Title: Lipid profiles of frontal and parietal grey and white matter from human brains with GRN or C9orf72 frontotemporal dementia and from controls (rows 1–219 of 439)

Postmortem brain tissue was taken from people who had frontotemporal dementia caused by a heterozygous GRN mutation or a C9orf72 hexanucleotide repeat expansion, and from age-matched, neurologically normal controls. Grey and white matter were sampled separately from the superior frontal gyrus, which is heavily affected in this dementia, and from the superior parietal cortex, which is less affected. Both genetic forms cause frontotemporal dementia with TDP-43 inclusions. GRN encodes progranulin, a protein with roles in lysosome function that is expressed mainly by microglia, and GRN carriers show marked white matter damage on MRI. Lipids were extracted and quantified by reversed-phase LC-MS/MS in positive ion mode against class-specific internal standards.

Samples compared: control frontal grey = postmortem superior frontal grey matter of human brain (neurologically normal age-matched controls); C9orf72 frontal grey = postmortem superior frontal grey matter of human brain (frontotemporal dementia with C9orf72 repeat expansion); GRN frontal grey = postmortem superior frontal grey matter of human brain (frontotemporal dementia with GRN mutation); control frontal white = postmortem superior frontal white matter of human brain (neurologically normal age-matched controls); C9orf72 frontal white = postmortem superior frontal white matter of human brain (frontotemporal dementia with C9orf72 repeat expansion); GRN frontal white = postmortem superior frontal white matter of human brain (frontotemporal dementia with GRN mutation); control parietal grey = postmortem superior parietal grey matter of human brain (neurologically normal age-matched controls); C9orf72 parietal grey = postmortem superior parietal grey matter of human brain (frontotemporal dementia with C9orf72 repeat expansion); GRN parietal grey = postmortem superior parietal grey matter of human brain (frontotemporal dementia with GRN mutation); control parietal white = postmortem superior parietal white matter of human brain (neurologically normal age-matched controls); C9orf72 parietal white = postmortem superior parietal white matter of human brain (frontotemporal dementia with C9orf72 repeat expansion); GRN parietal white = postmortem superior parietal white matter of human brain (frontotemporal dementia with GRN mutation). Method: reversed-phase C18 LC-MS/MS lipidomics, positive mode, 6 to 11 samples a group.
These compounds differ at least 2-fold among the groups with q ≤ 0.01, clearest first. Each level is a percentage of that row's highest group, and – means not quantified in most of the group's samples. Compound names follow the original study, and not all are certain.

Molecule	control frontal grey	C9orf72 frontal grey	GRN frontal grey	control frontal white	C9orf72 frontal white	GRN frontal white	control parietal grey	C9orf72 parietal grey	GRN parietal grey	control parietal white	C9orf72 parietal white	GRN parietal white
HexCer 18:1;O2/19:0	<1	2	<1	24	20	25	3	4	4	63	78	100
LPC 26:0	<1	2	1	38	29	32	3	6	6	69	74	100
LPC 26:1	1	2	1	59	39	31	3	5	4	100	93	90
SM 18:0;O3/20:2	2	3	2	57	34	19	3	6	5	100	81	91
HexCer 18:1;O2/24:0	2	2	2	25	16	21	3	4	4	100	82	91
HexCer 18:2;O2/22:0;O	2	3	2	88	29	16	4	5	3	100	66	79
HexCer 18:1;O2/22:1	1	2	1	37	26	18	4	6	5	100	78	69
DG 18:1_20:3	1	3	7	34	34	31	8	11	8	88	84	100
HexCer 18:0;O2/22:0;O	2	3	2	23	15	15	3	4	4	100	65	66
HexCer 18:0;O2/24:1	2	4	2	39	30	19	5	7	5	100	86	73
HexCer 18:0;O2/24:0	1	2	1	36	18	19	3	5	4	100	80	80
HexCer 18:0;O2/23:0	1	3	<1	36	20	19	3	6	4	100	91	71
HexCer 18:1;O2/20:0;O	2	4	3	83	44	27	4	6	5	100	90	99
SM 18:1;O2/24:1	2	2	2	40	27	19	4	5	4	100	78	71
SM 18:2;O2/24:0	2	2	2	40	27	19	4	5	4	100	78	71
SM 18:1;O2/24:0	2	2	3	30	15	17	3	4	4	77	100	87
HexCer 18:2;O2/22:0	2	2	2	37	28	20	4	6	5	100	81	75
SM 41:0;O2	2	2	1	32	18	19	3	5	4	84	100	64
SM 42:0;O2	2	3	3	36	22	23	3	6	5	86	100	69
HexCer 18:0;O2/23:0;O	2	3	3	32	16	17	3	4	5	97	100	88
HexCer 18:1;O2/16:0	2	5	9	46	34	33	13	14	12	100	82	98
SHexCer 18:0;O2/24:0	3	3	3	40	28	25	5	9	6	100	96	81
HexCer 18:0;O2/18:0	2	2	2	30	21	19	2	4	4	100	72	63
SHexCer 18:1;O2/18:0;O	5	7	2	53	36	24	28	30	35	100	79	85
SM 18:1;O2/23:0	2	3	3	26	19	19	4	5	5	100	75	69
SM 18:1;O2/23:1	3	4	4	40	27	21	5	6	6	100	75	78
HexCer 18:1;O2/23:0	2	3	2	27	18	20	4	6	6	100	73	83
HexCer 18:1;O2/24:1	3	3	2	34	24	19	6	6	7	71	100	91
HexCer 18:0;O2/25:1	2	3	2	39	24	17	4	7	5	100	80	57
SM 43:2;O2	2	3	3	27	18	13	5	7	6	100	58	49
LPC O-18:2	3	5	4	64	36	29	6	6	8	100	76	99
SM 43:0;O2	1	3	2	34	22	21	3	5	4	95	100	57
SM 44:1;O2	3	3	3	31	23	19	3	5	4	100	93	75
HexCer 18:1;O2/18:0	3	3	3	33	28	24	5	7	7	96	85	100
SHexCer 18:0;O2/24:1	3	5	3	68	47	26	6	9	7	100	96	77
HexCer 18:0;O2/22:0	1	2	1	32	19	18	4	5	3	100	85	77
HexCer 18:1;O2/22:0	3	3	3	34	24	24	5	7	7	100	88	96
HexCer 18:0;O2/26:1	2	3	2	33	18	14	4	6	4	100	77	49
SHexCer 18:1;O2/24:0	3	4	4	51	29	30	5	8	7	87	91	100
HexCer 18:1;O2/25:0	2	3	3	30	20	26	4	8	7	100	94	89
PC 35:6	100	68	82	4	6	5	80	61	62	5	5	4
DG 20:1_18:1	3	6	6	56	39	35	5	13	12	86	100	93
SHexCer 18:0;O2/26:1	2	6	3	47	38	27	4	9	7	97	100	69
SM 40:2;O2	4	6	7	42	31	22	6	8	8	100	79	71
SM 44:2;O2	3	4	4	35	20	19	6	7	7	100	98	67
DG 18:0_20:3	4	7	7	38	31	32	6	11	12	57	67	100
SHexCer 18:1;O2/26:0	3	3	3	37	30	34	4	8	7	74	86	100
SHexCer 18:1;O2/23:0	4	5	5	60	37	35	7	10	10	98	97	100
SHexCer 18:1;O2/23:1	3	3	3	61	38	27	8	8	8	100	76	82
PC 18:0_18:3	100	95	75	5	6	5	87	65	67	6	4	5
PC 15:0_22:5	100	77	49	6	7	3	61	47	36	8	6	4
SM 43:1;O2	3	4	3	32	21	18	6	10	6	100	87	56
HexCer 18:1;O2/26:0	3	3	3	32	21	29	5	9	8	92	100	97
Hex2Cer 18:1;O2/18:0	4	5	5	54	38	26	4	6	5	100	89	95
SHexCer 18:1;O2/22:0	4	6	4	66	39	33	7	9	9	100	97	100
SHexCer 18:1;O2/25:0	4	5	5	49	32	34	7	12	10	87	94	100
HexCer 18:1;O2/26:1	3	3	3	30	17	16	5	7	7	100	97	73
SHexCer 18:1;O2/24:1	5	5	5	62	37	26	9	10	10	100	89	88
DG 19:1_16:0	2	5	10	38	30	44	6	12	14	61	78	100
SM 44:3;O2	5	6	5	42	32	31	7	9	9	85	100	81
PC 38:6	100	70	79	5	7	6	79	69	75	8	6	6
SM 37:2;O3	3	5	3	46	32	21	7	8	7	100	91	88
DG 16:0_20:3	5	6	9	28	23	34	9	12	12	47	59	100
SM 20:1;O2/24:3	5	5	7	41	25	29	9	12	9	83	100	95
SHexCer 18:0;O2/25:1	6	7	5	58	49	29	11	14	13	97	100	86
HexCer 46:4;O2	4	4	4	36	23	31	6	10	9	98	100	97
SHexCer 18:1;O2/26:1	6	6	5	61	37	29	9	14	12	90	100	85
PC 18:3_22:6	100	75	97	5	7	7	91	68	75	5	6	6
HexCer 18:1;O2/26:3	4	6	5	39	28	34	7	11	10	100	86	93
Hex2Cer 20:1;O2/18:0	5	7	6	58	39	29	10	14	14	88	100	85
HexCer 18:1;O2/24:4	6	8	6	53	41	32	9	12	11	84	100	88
SM 18:1;O2/24:2	6	8	8	39	36	24	7	10	10	100	77	87
LPC O-18:1	6	9	9	49	28	25	6	8	11	82	62	100
SHexCer 18:2;O2/24:1	6	6	5	52	42	31	12	14	14	100	80	91
HexCer 18:1;O2/24:3	5	7	5	43	31	31	8	11	11	100	88	82
HexCer 18:2;O2/18:0	5	6	6	38	30	30	10	13	12	75	67	100
Hex2Cer 18:1;O2/24:0	3	4	3	40	17	19	6	7	6	100	83	61
HexCer 18:1;O2/25:1	3	5	4	38	23	18	8	9	10	100	88	83
HexCer 18:0;O2/24:0;O	3	5	3	36	20	25	7	9	9	97	100	67
SHexCer 18:1;O2/25:1	7	8	7	58	46	29	13	14	14	100	96	90
SM 18:1;O2/22:0	6	8	10	40	25	24	8	10	11	100	86	84
LPC O-16:0	7	10	14	56	28	25	7	9	13	73	57	100
HexCer 18:1;O2/20:0	5	7	4	28	23	20	8	9	10	100	78	71
SM 18:1;O2/21:1	3	4	2	22	16	21	5	7	8	100	80	63
HexCer 18:0;O2/25:0;O	4	5	5	31	24	25	9	12	11	100	94	81
DG 17:0_20:4	3	5	9	28	26	32	8	13	13	57	67	100
PC 20:3_20:4	71	53	100	3	6	5	50	35	30	2	3	3
LPC 28:1	4	6	5	57	41	36	9	13	13	97	100	100
SM 18:1;O2/22:3	100	74	47	9	8	8	60	53	63	22	17	13
SM 43:3;O2	6	9	7	41	33	30	12	15	14	100	75	70
DG 16:0_22:4	8	12	13	58	36	32	19	29	20	100	82	91
SM 40:0;O2	4	5	6	30	19	19	6	8	6	100	90	65
PC 40:7	100	78	64	6	9	7	70	69	74	11	7	8
HexCer 18:1;O2/21:0	4	4	3	29	21	19	6	8	9	100	68	76
SM 18:2;O2/18:1	10	15	19	29	24	26	7	13	13	72	65	100
HexCer 18:2;O2/24:1	6	8	6	41	30	25	12	14	14	100	74	94
SHexCer 18:1;O2/20:0	10	13	8	62	46	35	24	22	18	100	97	92
Hex2Cer 18:1;O2/25:0	2	3	4	36	18	19	6	8	6	100	78	62
DG 18:0_22:4	8	12	11	59	33	27	14	17	16	100	89	81
HexCer 18:1;O2/23:1	3	3	6	22	33	30	7	8	6	100	86	62
SHexCer 18:1;O2/22:1	6	6	8	57	43	30	14	16	13	100	84	80
SHexCer 18:1;O2/24:0;O	6	7	5	47	26	28	12	13	12	99	100	84
PE P-18:0_22:6	100	81	66	11	11	10	68	57	58	9	11	9
SHexCer 42:1;O3	7	7	4	44	32	18	13	18	9	100	79	57
SHexCer 18:0;O2/24:0;O	3	7	4	42	26	20	9	13	8	100	93	64
HexCer 18:0;O2/26:6	7	9	6	56	44	36	11	16	15	100	91	98
SM 35:1;O2	9	16	20	34	37	35	11	16	21	78	76	100
PC 15:0_20:4	100	76	80	8	9	7	63	54	54	6	8	8
PC 34:0	100	83	55	13	13	9	75	66	76	13	15	14
DG 17:1_16:0	7	6	10	43	33	51	8	13	19	60	83	100
TG 16:0_18:1_23:0	31	73	100	3	8	9	36	40	37	4	5	7
CE 20:3	1	2	8	2	10	39	<1	2	3	4	7	100
Hex2Cer 18:1;O2/23:0	3	4	7	49	27	27	10	11	10	100	96	72
Hex2Cer 18:0;O2/24:1	5	7	5	37	33	21	7	9	7	86	100	58
PC 18:0_22:6	100	81	76	8	12	7	93	69	80	15	10	12
HexCer 18:2;O2/25:1	7	11	8	49	34	25	14	18	18	100	87	88
SHexCer 19:2;O2/26:0	6	8	5	48	37	31	13	16	17	88	100	96
PC 16:0_18:3	79	50	100	6	9	7	55	40	37	6	7	6
SHexCer 18:1;O2/23:0;O	6	7	6	47	29	26	13	15	14	100	92	78
PC O-35:2	5	8	9	45	64	43	6	8	8	30	55	100
PC 20:3_22:6	100	76	72	7	11	8	85	66	75	8	10	13
Hex2Cer 18:1;O2/24:1	7	8	9	36	29	22	14	16	14	100	92	76
DG 18:0_22:1	4	4	5	40	23	26	15	11	18	99	100	67
PC O-38:2	9	9	8	75	45	24	10	9	8	80	56	100
LPC O-16:1	11	11	39	48	30	33	12	13	22	80	60	100
SM 42:1;O3	11	16	15	41	26	22	13	17	17	100	79	72
PC 27:1_16:1	10	17	15	72	52	38	12	18	14	72	82	100
PC 16:0_16:0	100	74	95	11	13	10	76	59	65	10	13	12
PC 25:1_16:0	12	19	20	60	57	47	14	23	17	88	85	100
SHexCer 18:2;O2/23:0;O	6	11	8	54	41	24	15	17	21	100	88	70
PC 15:0_20:3	100	73	65	9	12	7	58	49	63	11	9	12
PE P-18:0_22:1	9	15	13	64	46	38	17	20	14	100	83	72
SHexCer 18:1;O2/25:0;O	8	9	7	45	28	30	16	20	18	97	100	82
SHexCer 18:1;O2/22:0;O	9	8	7	56	35	28	15	22	18	92	100	84
PE P-18:1_23:1	6	11	6	81	59	35	15	17	13	100	84	63
SHexCer 18:2;O2/24:0;O	11	9	9	62	39	24	19	24	17	100	89	74
LPC 22:6	71	58	53	14	11	14	100	58	57	22	20	22
PC 15:0_22:4	100	72	59	12	15	7	62	58	54	10	12	10
Hex2Cer 18:1;O2/26:1	7	6	5	33	19	16	11	15	12	100	71	48
SM 35:4;O2	13	17	40	31	32	45	11	16	18	64	76	100
PC 40:1	14	19	18	61	51	34	15	22	16	100	79	77
PC O-16:0_20:1	9	9	10	48	56	26	8	9	8	54	56	100
PE P-18:1_22:1	9	16	13	87	59	40	20	22	13	100	80	68
PC 36:4	100	86	96	9	12	13	63	64	68	11	10	13
PE P-18:0_24:2	7	15	10	74	54	41	14	19	11	100	72	62
PC O-18:1_18:1	9	13	12	67	72	37	8	11	10	53	67	100
PC O-40:1	13	20	18	54	48	27	23	28	23	100	79	82
Hex2Cer 18:1;O2/25:1	6	7	7	31	24	19	13	15	14	100	69	56
SHexCer 18:2;O2/26:1	11	13	15	65	50	47	20	26	23	92	96	100
SHexCer 18:1;O2/26:0;O	9	9	6	39	26	29	16	19	19	86	100	80
PC O-36:3	9	13	11	86	100	37	10	13	10	57	79	93
PC 38:4	100	80	98	9	16	10	66	55	52	8	11	12
SHexCer 18:1;O2/24:2	11	9	9	63	39	25	19	21	18	100	90	73
LPC 28:0	10	11	14	64	41	34	10	23	28	92	77	100
SM 36:1;O3	12	22	27	37	42	55	12	19	25	66	69	100
HexCer 18:1;O2/18:0;O	9	11	9	63	41	29	20	19	16	99	84	100
PE 18:0p_20:1	14	18	15	83	56	42	18	23	16	100	89	89
PC O-38:3	10	11	10	100	71	32	10	13	9	69	65	97
PE P-20:1_22:4	15	22	16	78	74	43	16	18	12	100	82	61
Hex2Cer 18:1;O2/22:0	1	5	1	58	14	17	1	3	1	100	97	42
DG 18:1_18:1	14	17	26	55	40	50	26	28	30	84	100	94
HexCer 18:2;O2/24:0;O	11	11	10	75	39	27	23	26	20	100	90	90
PC 20:1_21:1	10	16	14	92	61	37	15	20	16	82	79	100
TG 25:0_16:0_18:1	66	79	100	5	9	9	46	53	29	7	7	9
PE P-18:1_20:1	10	16	14	100	74	39	18	22	15	82	81	62
SM 18:2;O2/18:2	19	30	39	43	37	38	18	21	22	82	91	100
DG 18:0_18:1	12	13	22	47	35	44	20	23	25	94	100	92
CE 22:4	3	3	6	3	12	44	2	3	6	4	11	100
SHexCer 44:2;O2;O	12	12	9	51	30	24	20	25	21	96	100	66
PC O-16:2_18:0	11	15	17	68	85	43	10	13	11	55	63	100
DG 18:1_20:4	11	14	16	51	31	34	22	26	15	100	87	47
TG 8:0_10:0_10:0	39	38	67	5	8	7	100	72	64	8	7	4
PC 27:1_16:0	12	22	24	57	68	52	16	25	20	63	79	100
HexCer 18:1;O2/24:2	11	11	10	79	41	28	25	27	21	100	92	91
SM 39:1;O2	14	17	19	46	30	29	13	17	19	100	82	80
HexCer 18:1;O2/18:1	9	9	8	57	36	21	18	21	17	79	77	100
SHexCer 18:1;O2/26:2	10	12	8	53	30	25	19	24	20	100	97	62
HexCer 18:2;O2/23:0;O	9	10	10	46	28	21	16	21	17	100	57	63
SHexCer 18:1;O2/25:2	11	13	9	51	39	26	21	29	24	100	94	68
SM 37:3;O2	10	12	43	22	19	52	3	4	12	39	51	100
HexCer 18:2;O2/23:1	9	10	9	50	29	22	19	21	17	100	57	61
HexCer 44:2;O3	9	11	9	54	30	24	22	25	23	100	95	71
SM 17:0;O2/20:4	16	26	34	36	33	43	16	22	24	63	70	100
CE 22:6	11	6	18	2	6	36	7	8	16	2	5	100
PE P-18:1_17:0	17	23	25	88	86	78	18	23	22	82	96	100
TG 26:1_16:0_16:0	57	47	100	8	15	10	91	53	45	14	9	6
SM 17:0;O2/16:1	16	24	47	36	35	48	19	27	26	67	77	100
PC 33:0	100	82	65	15	18	13	60	58	83	16	18	22
HexCer 18:0;O3/24:1	13	14	11	80	42	30	27	28	23	100	95	92
TG 17:0_17:0_19:0	38	48	100	5	9	7	35	36	32	8	7	6
LPC O-18:0	18	21	27	55	29	22	17	14	18	77	73	100
HexCer 43:2;O3	13	13	10	56	36	27	24	35	29	100	100	72
HexCer 18:1;O2/24:0;O	5	7	5	44	18	18	13	15	8	100	64	38
PC 25:0_17:0	12	15	19	47	50	48	13	24	21	77	98	100
DG 18:0_20:1	12	13	16	42	26	24	24	23	20	100	97	73
PC O-35:1	16	16	15	61	55	32	19	22	17	84	77	100
SHexCer 19:2;O2/24:0;O	12	13	11	50	38	27	23	34	27	100	95	68
PC O-37:2	14	19	19	61	47	36	25	25	18	100	69	76
PC 44:5	13	15	11	65	49	29	12	15	14	46	63	100
PE P-18:1_17:1	17	24	22	88	100	63	21	25	21	79	93	93
PE P-20:0_22:4	22	28	19	69	68	53	19	19	15	100	72	86
TG 16:0_18:2_18:2	30	46	100	5	7	7	27	28	24	7	6	6
DG 18:0_20:4	14	20	27	44	37	41	34	37	29	82	100	87
PE P-18:1_18:1	16	24	21	100	86	53	21	26	20	84	90	67
TG O-42:4	5	13	25	54	80	57	21	16	22	100	67	84
SM 20:1;O2/14:0	25	34	39	44	41	39	22	26	30	97	96	100
TG 8:0_8:0_10:0	28	22	49	5	9	7	100	58	52	9	6	6
HexCer 18:1;O2/23:0;O	9	11	8	54	30	30	19	23	14	100	75	50
HexCer 18:1;O2/22:0;O	11	12	10	70	41	35	23	27	18	100	88	67
TG 18:1_18:2_18:2	44	44	100	5	11	10	45	40	34	10	8	8
SM 34:4;O2	25	31	43	54	46	47	29	30	33	99	96	100
TG 16:0_16:0_24:1	56	48	100	7	16	11	83	51	43	17	11	8
HexCer 18:2;O2/24:2	14	15	13	49	31	30	26	27	26	100	74	82
TG 16:0_16:1_18:2	49	43	100	6	12	9	49	36	28	10	8	7
TG 16:0_16:0_18:1	46	39	100	7	11	11	49	41	36	10	8	10
TG 16:0_16:1_18:1	49	39	100	6	11	9	45	36	28	10	7	8
PE P-18:1_15:0	16	29	25	72	88	75	23	26	26	68	81	100
PE P-16:0_18:1	20	27	25	100	78	56	23	26	22	89	94	71
DG 16:0_22:6	48	58	46	14	21	21	89	100	71	40	58	40

Myelin-enriched sphingolipids, namely hexosylceramides (mostly galactosylceramide in brain), very-long-chain sphingomyelins and sulfatides, are far higher in white matter than in grey matter, and docosahexaenoate-containing phosphatidylcholines such as PC 20:3_22:6 and PC 42:10 show the reverse pattern. Even in controls, these myelin lipids are lower in frontal than in parietal white matter, which may reflect regional differences or different amounts of grey matter in the dissected blocks. Sphingosine 18:2 is highest in GRN carriers, in frontal grey and parietal white matter.